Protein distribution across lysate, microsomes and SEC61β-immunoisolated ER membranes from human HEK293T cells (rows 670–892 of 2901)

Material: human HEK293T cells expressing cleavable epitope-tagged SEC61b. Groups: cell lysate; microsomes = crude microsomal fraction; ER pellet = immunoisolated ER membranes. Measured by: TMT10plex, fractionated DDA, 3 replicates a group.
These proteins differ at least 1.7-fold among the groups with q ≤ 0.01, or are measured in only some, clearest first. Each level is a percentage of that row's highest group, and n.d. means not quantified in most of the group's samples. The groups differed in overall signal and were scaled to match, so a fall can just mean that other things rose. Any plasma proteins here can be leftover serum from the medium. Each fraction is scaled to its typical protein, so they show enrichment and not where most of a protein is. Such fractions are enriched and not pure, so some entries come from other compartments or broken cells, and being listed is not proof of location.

RPL19 [P84098]: cell lysate = 24, microsomes = 100, ER pellet = 16
RAB1B [Q9H0U4]: cell lysate = 15, microsomes = 38, ER pellet = 100
ACOX1 [Q15067]: cell lysate = 18, microsomes = 44, ER pellet = 100
ITGAV [P06756]: cell lysate = 14, microsomes = 28, ER pellet = 100
CD63 [P08962]: cell lysate = 17, microsomes = 40, ER pellet = 100
ABCA2 [Q9BZC7]: cell lysate = 21, microsomes = 55, ER pellet = 100
YBX1 [P67809]: cell lysate = 18, microsomes = 100, ER pellet = 30
RPL26 [P61254]: cell lysate = 20, microsomes = 100, ER pellet = 31
RAB13 [P51153]: cell lysate = 18, microsomes = 43, ER pellet = 100
HINT2 [Q9BX68]: cell lysate = 100, microsomes = 19, ER pellet = 37
OSBPL5 [Q9H0X9]: cell lysate = 16, microsomes = 28, ER pellet = 100
MRPL9 [Q9BYD2]: cell lysate = 18, microsomes = 21, ER pellet = 100
TMEM87A [Q8NBN3]: cell lysate = 18, microsomes = 100, ER pellet = 43
ZNF770 [Q6IQ21]: cell lysate = 17, microsomes = 100, ER pellet = 21
SYNGR2 [O43760]: cell lysate = 22, microsomes = 79, ER pellet = 100
CERK [Q8TCT0]: cell lysate = 32, microsomes = 100, ER pellet = 16
ADCY3 [O60266]: cell lysate = 21, microsomes = 32, ER pellet = 100
SSH2 [Q76I76]: cell lysate = 21, microsomes = 36, ER pellet = 100
SAMD1 [Q6SPF0]: cell lysate = 25, microsomes = 20, ER pellet = 100
RNF213 [Q63HN8]: cell lysate = 34, microsomes = 100, ER pellet = 20
PRORP [O15091]: cell lysate = 100, microsomes = 22, ER pellet = 28
ALDH3A2 [P51648]: cell lysate = 18, microsomes = 19, ER pellet = 100
GON4L [Q3T8J9]: cell lysate = 14, microsomes = 35, ER pellet = 100
ANKRD49 [Q8WVL7]: cell lysate = 22, microsomes = 29, ER pellet = 100
CHST14 [Q8NCH0]: cell lysate = 18, microsomes = 29, ER pellet = 100
ECT2 [Q9H8V3]: cell lysate = 21, microsomes = 20, ER pellet = 100
RAB6D [Q53S08]: cell lysate = 17, microsomes = 43, ER pellet = 100
FAM177A1 [Q8N128]: cell lysate = 19, microsomes = 31, ER pellet = 100
RPL26L1 [Q9UNX3]: cell lysate = 20, microsomes = 100, ER pellet = 25
PCDHGA11 [Q9Y5H2]: cell lysate = 18, microsomes = 30, ER pellet = 100
ZDHHC20 [Q5W0Z9]: cell lysate = 22, microsomes = 36, ER pellet = 100
RALBP1 [Q15311]: cell lysate = 29, microsomes = 22, ER pellet = 100
ATP2C1 [P98194]: cell lysate = 17, microsomes = 54, ER pellet = 100
ECHS1 [P30084]: cell lysate = 100, microsomes = 22, ER pellet = 20
KCT2 [Q8NC54]: cell lysate = 20, microsomes = 72, ER pellet = 100
RAB5A [P20339]: cell lysate = 17, microsomes = 36, ER pellet = 100
HACL1 [Q9UJ83]: cell lysate = 18, microsomes = 42, ER pellet = 100
CD109 [Q6YHK3]: cell lysate = 19, microsomes = 46, ER pellet = 100
AGTRAP [Q6RW13]: cell lysate = 20, microsomes = 83, ER pellet = 100
TMED2 [Q15363]: cell lysate = 19, microsomes = 32, ER pellet = 100
CACNA2D1 [P54289]: cell lysate = 18, microsomes = 30, ER pellet = 100
LRIG3 [Q6UXM1]: cell lysate = 18, microsomes = 37, ER pellet = 100
EARS2 [Q5JPH6]: cell lysate = 100, microsomes = 21, ER pellet = 23
VTI1A [Q96AJ9]: cell lysate = 21, microsomes = 100, ER pellet = 62
NAA10 [P41227]: cell lysate = 100, microsomes = 56, ER pellet = 16
RPL23A [P62750]: cell lysate = 16, microsomes = 100, ER pellet = 25
GBF1 [Q92538]: cell lysate = 21, microsomes = 51, ER pellet = 100
PIGO [Q8TEQ8]: cell lysate = 17, microsomes = 31, ER pellet = 100
CCDC144CP [Q8IYA2]: cell lysate = 16, microsomes = 23, ER pellet = 100
TMCO3 [Q6UWJ1]: cell lysate = 16, microsomes = 31, ER pellet = 100
HERC2 [O95714]: cell lysate = 19, microsomes = 54, ER pellet = 100
CLMN [Q96JQ2]: cell lysate = 20, microsomes = 50, ER pellet = 100
ADAM10 [O14672]: cell lysate = 19, microsomes = 30, ER pellet = 100
PTPRU [Q92729]: cell lysate = 22, microsomes = 35, ER pellet = 100
CLYBL [Q8N0X4]: cell lysate = 74, microsomes = 24, ER pellet = 100
TOR1AIP1 [Q5JTV8]: cell lysate = 13, microsomes = 22, ER pellet = 100
RAB15 [P59190]: cell lysate = 18, microsomes = 41, ER pellet = 100
QRSL1 [Q9H0R6]: cell lysate = 100, microsomes = 19, ER pellet = 63
YBX3 [P16989]: cell lysate = 20, microsomes = 100, ER pellet = 29
NEMP2 [A6NFY4]: cell lysate = 10, microsomes = 13, ER pellet = 100
JPH1 [Q9HDC5]: cell lysate = 18, microsomes = 40, ER pellet = 100
RPS24 [P62847]: cell lysate = 19, microsomes = 100, ER pellet = 25
HTATIP2 [Q9BUP3]: cell lysate = 19, microsomes = 26, ER pellet = 100
GEMIN4 [P57678]: cell lysate = 20, microsomes = 100, ER pellet = 20
ST7 [Q9NRC1]: cell lysate = 19, microsomes = 66, ER pellet = 100
RECQL5 [O94762]: cell lysate = 16, microsomes = 100, ER pellet = 13
GRAMD1A [Q96CP6]: cell lysate = 17, microsomes = 39, ER pellet = 100
GEMIN8 [Q9NWZ8]: cell lysate = 21, microsomes = 100, ER pellet = 25
CENPH [Q9H3R5]: cell lysate = 100, microsomes = 53, ER pellet = 20
MGAT4B [Q9UQ53]: cell lysate = 18, microsomes = 46, ER pellet = 100
RAB3D [O95716]: cell lysate = 20, microsomes = 37, ER pellet = 100
SORL1 [Q92673]: cell lysate = 21, microsomes = 61, ER pellet = 100
COL14A1 [Q05707]: cell lysate = 20, microsomes = 29, ER pellet = 100
SRSF2 [Q01130]: cell lysate = 78, microsomes = 100, ER pellet = 19
RAB21 [Q9UL25]: cell lysate = 21, microsomes = 40, ER pellet = 100
GGH [Q92820]: cell lysate = 20, microsomes = 36, ER pellet = 100
HLA-A [P04439]: cell lysate = 19, microsomes = 40, ER pellet = 100
MOV10 [Q9HCE1]: cell lysate = 22, microsomes = 100, ER pellet = 43
ATP11B [Q9Y2G3]: cell lysate = 24, microsomes = 100, ER pellet = 70
CDC16 [Q13042]: cell lysate = 23, microsomes = 33, ER pellet = 100
PABPC4L [P0CB38]: cell lysate = 23, microsomes = 100, ER pellet = 63
RPS9 [P46781]: cell lysate = 18, microsomes = 100, ER pellet = 17
TMEM30A [Q9NV96]: cell lysate = 21, microsomes = 35, ER pellet = 100
EIF4ENIF1 [Q9NRA8]: cell lysate = 21, microsomes = 37, ER pellet = 100
RAB8B [Q92930]: cell lysate = 16, microsomes = 41, ER pellet = 100
CPE [P16870]: cell lysate = 22, microsomes = 52, ER pellet = 100
SNRPB2 [P08579]: cell lysate = 47, microsomes = 100, ER pellet = 20
MDH2 [P40926]: cell lysate = 100, microsomes = 18, ER pellet = 21
KIFAP3 [Q92845]: cell lysate = 17, microsomes = 29, ER pellet = 100
C8orf33 [Q9H7E9]: cell lysate = 22, microsomes = 100, ER pellet = 48
FLT1 [P17948]: cell lysate = 20, microsomes = 54, ER pellet = 100
SLC47A1 [Q96FL8]: cell lysate = 21, microsomes = 36, ER pellet = 100
CTBP2 [P56545]: cell lysate = 100, microsomes = 55, ER pellet = 20
IDH2 [P48735]: cell lysate = 100, microsomes = 24, ER pellet = 40
STX12 [Q86Y82]: cell lysate = 22, microsomes = 100, ER pellet = 53
SLC6A15 [Q9H2J7]: cell lysate = 16, microsomes = 38, ER pellet = 100
RPL36 [Q9Y3U8]: cell lysate = 18, microsomes = 100, ER pellet = 22
FYTTD1 [Q96QD9]: cell lysate = 19, microsomes = 100, ER pellet = 38
FAM20B [O75063]: cell lysate = 20, microsomes = 42, ER pellet = 100
ARSB [P15848]: cell lysate = 20, microsomes = 41, ER pellet = 100
NDUFA5 [Q16718]: cell lysate = 100, microsomes = 23, ER pellet = 22
RPL5 [P46777]: cell lysate = 20, microsomes = 100, ER pellet = 33
RAB2A [P61019]: cell lysate = 21, microsomes = 49, ER pellet = 100
TTC7B [Q86TV6]: cell lysate = 19, microsomes = 31, ER pellet = 100
FTH1 [P02794]: cell lysate = 23, microsomes = 58, ER pellet = 100
PPP4R2 [Q9NY27]: cell lysate = 100, microsomes = 53, ER pellet = 15
FAR2 [Q96K12]: cell lysate = 19, microsomes = 41, ER pellet = 100
RINT1 [Q6NUQ1]: cell lysate = 20, microsomes = 32, ER pellet = 100
GRAMD1B [Q3KR37]: cell lysate = 16, microsomes = 32, ER pellet = 100
NASP [P49321]: cell lysate = 100, microsomes = 36, ER pellet = 22
TESC [Q96BS2]: cell lysate = 20, microsomes = 33, ER pellet = 100
MGAT2 [Q10469]: cell lysate = 20, microsomes = 39, ER pellet = 100
TCTN3 [Q6NUS6]: cell lysate = 17, microsomes = 25, ER pellet = 100
COL4A2 [P08572]: cell lysate = 18, microsomes = 31, ER pellet = 100
FEN1 [P39748]: cell lysate = 100, microsomes = 56, ER pellet = 23
NAGLU [P54802]: cell lysate = 17, microsomes = 27, ER pellet = 100
RETREG2 [Q8NC44]: cell lysate = 13, microsomes = 21, ER pellet = 100
CPT2 [P23786]: cell lysate = 100, microsomes = 22, ER pellet = 31
PRPS1 [P60891]: cell lysate = 100, microsomes = 68, ER pellet = 23
RAB39B [Q96DA2]: cell lysate = 21, microsomes = 34, ER pellet = 100
NOM1 [Q5C9Z4]: cell lysate = 22, microsomes = 100, ER pellet = 21
CTTNBP2NL [Q9P2B4]: cell lysate = 18, microsomes = 22, ER pellet = 100
PRKRA [O75569]: cell lysate = 22, microsomes = 100, ER pellet = 44
ATP6V0A2 [Q9Y487]: cell lysate = 22, microsomes = 50, ER pellet = 100
EXOC3 [O60645]: cell lysate = 21, microsomes = 37, ER pellet = 100
ACTC1 [P68032]: cell lysate = 58, microsomes = 100, ER pellet = 17
ACTA1 [P68133]: cell lysate = 58, microsomes = 100, ER pellet = 17
FNDC3B [Q53EP0]: cell lysate = 14, microsomes = 22, ER pellet = 100
GBA2 [Q9HCG7]: cell lysate = 22, microsomes = 27, ER pellet = 100
NIPSNAP1 [Q9BPW8]: cell lysate = 100, microsomes = 25, ER pellet = 37
HMOX1 [P09601]: cell lysate = 14, microsomes = 28, ER pellet = 100
GALNS [P34059]: cell lysate = 16, microsomes = 30, ER pellet = 100
TFCP2 [Q12800]: cell lysate = 100, microsomes = 68, ER pellet = 24
AGPAT3 [Q9NRZ7]: cell lysate = 24, microsomes = 27, ER pellet = 100
PISD [Q9UG56]: cell lysate = 25, microsomes = 36, ER pellet = 100
HNRNPUL2 [Q1KMD3]: cell lysate = 17, microsomes = 43, ER pellet = 100
ENPP4 [Q9Y6X5]: cell lysate = 16, microsomes = 61, ER pellet = 100
DAGLB [Q8NCG7]: cell lysate = 24, microsomes = 100, ER pellet = 56
SRSF9 [Q13242]: cell lysate = 29, microsomes = 100, ER pellet = 19
UTP25 [Q68CQ4]: cell lysate = 100, microsomes = 62, ER pellet = 22
REXO2 [Q9Y3B8]: cell lysate = 34, microsomes = 25, ER pellet = 100
RPL9 [P32969]: cell lysate = 21, microsomes = 100, ER pellet = 30
TBC1D31 [Q96DN5]: cell lysate = 23, microsomes = 100, ER pellet = 47
UGT8 [Q16880]: cell lysate = 20, microsomes = 35, ER pellet = 100
RPL14 [P50914]: cell lysate = 13, microsomes = 100, ER pellet = 22
GPALPP1 [Q8IXQ4]: cell lysate = 100, microsomes = 50, ER pellet = 23
MAN2A2 [P49641]: cell lysate = 19, microsomes = 39, ER pellet = 100
PABPC1 [P11940]: cell lysate = 22, microsomes = 100, ER pellet = 32
TMEM165 [Q9HC07]: cell lysate = 24, microsomes = 75, ER pellet = 100
GEMIN2 [O14893]: cell lysate = 25, microsomes = 100, ER pellet = 27
TTC13 [Q8NBP0]: cell lysate = 19, microsomes = 63, ER pellet = 100
RPL24 [P83731]: cell lysate = 19, microsomes = 100, ER pellet = 27
MYBBP1A [Q9BQG0]: cell lysate = 23, microsomes = 100, ER pellet = 29
CHPF [Q8IZ52]: cell lysate = 23, microsomes = 40, ER pellet = 100
H1-10 [Q92522]: cell lysate = 18, microsomes = 100, ER pellet = 46
PDK3 [Q15120]: cell lysate = 100, microsomes = 27, ER pellet = 27
RAB8A [P61006]: cell lysate = 17, microsomes = 42, ER pellet = 100
TXNRD2 [Q9NNW7]: cell lysate = 100, microsomes = 23, ER pellet = 34
SPRYD7 [Q5W111]: cell lysate = 25, microsomes = 100, ER pellet = 61
CHLSN [Q9BRJ6]: cell lysate = 20, microsomes = 100, ER pellet = 22
RAB5B [P61020]: cell lysate = 20, microsomes = 40, ER pellet = 100
MTHFS [P49914]: cell lysate = 39, microsomes = 25, ER pellet = 100
ITGB1 [P05556]: cell lysate = 16, microsomes = 28, ER pellet = 100
POFUT2 [Q9Y2G5]: cell lysate = 16, microsomes = 23, ER pellet = 100
RAB5C [P51148]: cell lysate = 19, microsomes = 40, ER pellet = 100
RAB2B [Q8WUD1]: cell lysate = 22, microsomes = 54, ER pellet = 100
MRPL16 [Q9NX20]: cell lysate = 36, microsomes = 24, ER pellet = 100
RPS11 [P62280]: cell lysate = 20, microsomes = 100, ER pellet = 22
FBXO45 [P0C2W1]: cell lysate = 27, microsomes = 100, ER pellet = 43
POU2F1 [P14859]: cell lysate = 100, microsomes = 60, ER pellet = 25
RAB4A [P20338]: cell lysate = 19, microsomes = 40, ER pellet = 100
GOT2 [P00505]: cell lysate = 100, microsomes = 24, ER pellet = 29
RPL22L1 [Q6P5R6]: cell lysate = 27, microsomes = 100, ER pellet = 17
IGF2BP3 [O00425]: cell lysate = 23, microsomes = 100, ER pellet = 38
PRPS2 [P11908]: cell lysate = 100, microsomes = 66, ER pellet = 21
PSAP [P07602]: cell lysate = 23, microsomes = 27, ER pellet = 100
NCSTN [Q92542]: cell lysate = 21, microsomes = 41, ER pellet = 100
ZFP64 [Q9NTW7]: cell lysate = 24, microsomes = 24, ER pellet = 100
AGTPBP1 [Q9UPW5]: cell lysate = 100, microsomes = 62, ER pellet = 22
GAA [P10253]: cell lysate = 26, microsomes = 37, ER pellet = 100
PPIA [P62937]: cell lysate = 100, microsomes = 60, ER pellet = 22
BCKDHB [P21953]: cell lysate = 100, microsomes = 25, ER pellet = 37
GALNT7 [Q86SF2]: cell lysate = 25, microsomes = 100, ER pellet = 79
CASC3 [O15234]: cell lysate = 24, microsomes = 100, ER pellet = 49
BRD1 [O95696]: cell lysate = 25, microsomes = 31, ER pellet = 100
CAT [P04040]: cell lysate = 21, microsomes = 45, ER pellet = 100
RPL36A [P83881]: cell lysate = 15, microsomes = 100, ER pellet = 15
RAB14 [P61106]: cell lysate = 19, microsomes = 52, ER pellet = 100
MFSD8 [Q8NHS3]: cell lysate = 22, microsomes = 41, ER pellet = 100
C2CD2L [O14523]: cell lysate = 25, microsomes = 24, ER pellet = 100
CEP135 [Q66GS9]: cell lysate = 17, microsomes = 30, ER pellet = 100
RIF1 [Q5UIP0]: cell lysate = 100, microsomes = 52, ER pellet = 27
CEP78 [Q5JTW2]: cell lysate = 25, microsomes = 74, ER pellet = 100
FBN1 [P35555]: cell lysate = 12, microsomes = 19, ER pellet = 100
TIMM44 [O43615]: cell lysate = 100, microsomes = 22, ER pellet = 31
SDC2 [P34741]: cell lysate = 22, microsomes = 35, ER pellet = 100
IGF2R [P11717]: cell lysate = 25, microsomes = 100, ER pellet = 97
NEO1 [Q92859]: cell lysate = 24, microsomes = 48, ER pellet = 100
TMEM115 [Q12893]: cell lysate = 16, microsomes = 33, ER pellet = 100
KRT18 [P05783]: cell lysate = 29, microsomes = 26, ER pellet = 100
RPL36AL [Q969Q0]: cell lysate = 17, microsomes = 100, ER pellet = 16
SUN1 [O94901]: cell lysate = 16, microsomes = 23, ER pellet = 100
DHX35 [Q9H5Z1]: cell lysate = 24, microsomes = 42, ER pellet = 100
NRCAM [Q92823]: cell lysate = 25, microsomes = 72, ER pellet = 100
YWHAE [P62258]: cell lysate = 100, microsomes = 63, ER pellet = 23
PAM [P19021]: cell lysate = 25, microsomes = 78, ER pellet = 100
RPS23 [P62266]: cell lysate = 22, microsomes = 100, ER pellet = 25
GTF2B [Q00403]: cell lysate = 23, microsomes = 29, ER pellet = 100
GBE1 [Q04446]: cell lysate = 100, microsomes = 53, ER pellet = 20
LLPH [Q9BRT6]: cell lysate = 24, microsomes = 100, ER pellet = 29
GUK1 [Q16774]: cell lysate = 100, microsomes = 38, ER pellet = 26
LRP1 [Q07954]: cell lysate = 27, microsomes = 65, ER pellet = 100
HSPE1 [P61604]: cell lysate = 100, microsomes = 25, ER pellet = 22
NFS1 [Q9Y697]: cell lysate = 100, microsomes = 27, ER pellet = 32
LMBRD2 [Q68DH5]: cell lysate = 26, microsomes = 100, ER pellet = 65
RASSF1 [Q9NS23]: cell lysate = 19, microsomes = 34, ER pellet = 100
RAB11A [P62491]: cell lysate = 21, microsomes = 49, ER pellet = 100
VCAN [P13611]: cell lysate = 100, microsomes = 75, ER pellet = 25
NIP7 [Q9Y221]: cell lysate = 20, microsomes = 100, ER pellet = 24
LAMTOR4 [Q0VGL1]: cell lysate = 55, microsomes = 100, ER pellet = 28
STIM2 [Q9P246]: cell lysate = 18, microsomes = 32, ER pellet = 100
OLFML2A [Q68BL7]: cell lysate = 43, microsomes = 25, ER pellet = 100
PLD3 [Q8IV08]: cell lysate = 25, microsomes = 43, ER pellet = 100